# Plasma metabolites in young and old male and female C57BL/6NCrl mice

Blood was drawn by cardiac puncture from anaesthetised male and female C57BL/6NCrl mice at 3 or 24 months of age, all kept on the same diet and harvested in the same afternoon window. Plasma was extracted in methanol and polar metabolites were measured by targeted triple-quadrupole LC-MS/MS in negative ion mode. The comparison shows how circulating metabolites differ with age and between the sexes.

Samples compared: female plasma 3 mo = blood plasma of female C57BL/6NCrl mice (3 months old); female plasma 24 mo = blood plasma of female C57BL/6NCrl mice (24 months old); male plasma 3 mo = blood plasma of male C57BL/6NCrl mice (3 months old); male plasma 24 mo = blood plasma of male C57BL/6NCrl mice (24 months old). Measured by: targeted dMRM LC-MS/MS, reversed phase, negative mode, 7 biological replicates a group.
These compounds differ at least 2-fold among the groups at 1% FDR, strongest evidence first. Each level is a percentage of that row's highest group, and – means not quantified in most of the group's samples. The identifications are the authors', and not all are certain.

Acetoacetic acid	female plasma 3 mo = 47, female plasma 24 mo = 100, male plasma 3 mo = 3, male plasma 24 mo = 19
Glutathione	female plasma 3 mo = 9, female plasma 24 mo = 12, male plasma 3 mo = 100, male plasma 24 mo = 24
Riboflavin	female plasma 3 mo = 60, female plasma 24 mo = 31, male plasma 3 mo = 100, male plasma 24 mo = 46
Salicylic acid	female plasma 3 mo = 100, female plasma 24 mo = 76, male plasma 3 mo = 60, male plasma 24 mo = 19
Pantothenic acid	female plasma 3 mo = 88, female plasma 24 mo = 100, male plasma 3 mo = 45, male plasma 24 mo = 52
2,3-Dihydroxyisovaleric acid	female plasma 3 mo = 42, female plasma 24 mo = 33, male plasma 3 mo = 100, male plasma 24 mo = 74
Kynurenine	female plasma 3 mo = 100, female plasma 24 mo = 78, male plasma 3 mo = 40, male plasma 24 mo = 64
2-Oxoglutaric acid	female plasma 3 mo = 82, female plasma 24 mo = 39, male plasma 3 mo = 100, male plasma 24 mo = 51
4-Hydroxybenzoic acid	female plasma 3 mo = 100, female plasma 24 mo = 87, male plasma 3 mo = 68, male plasma 24 mo = 42
2-Hydroxyglutaric acid or Citramalic acid	female plasma 3 mo = 85, female plasma 24 mo = 71, male plasma 3 mo = 100, male plasma 24 mo = 41
Galactonic acid or Gluconic acid	female plasma 3 mo = 55, female plasma 24 mo = 46, male plasma 3 mo = 100, male plasma 24 mo = 38
Orotic acid	female plasma 3 mo = 43, female plasma 24 mo = 58, male plasma 3 mo = 100, male plasma 24 mo = 86
Malic acid	female plasma 3 mo = 96, female plasma 24 mo = 43, male plasma 3 mo = 100, male plasma 24 mo = 51
trans-4-Hydroxyproline	female plasma 3 mo = 59, female plasma 24 mo = 44, male plasma 3 mo = 100, male plasma 24 mo = 34
Sedoheptulose 7-phosphate	female plasma 3 mo = 76, female plasma 24 mo = 100, male plasma 3 mo = 37, male plasma 24 mo = 35
FAD	female plasma 3 mo = 40, female plasma 24 mo = 56, male plasma 3 mo = 100, male plasma 24 mo = 70

trans-4-Hydroxyproline, a breakdown product of collagen, is lower in 24-month-old than in 3-month-old plasma in both sexes, most steeply in males. Acetoacetate, a ketone body, is far higher in females than in males at both ages. Glutathione is mainly an intracellular molecule, so the high level in young males may partly reflect red-cell lysis during blood collection.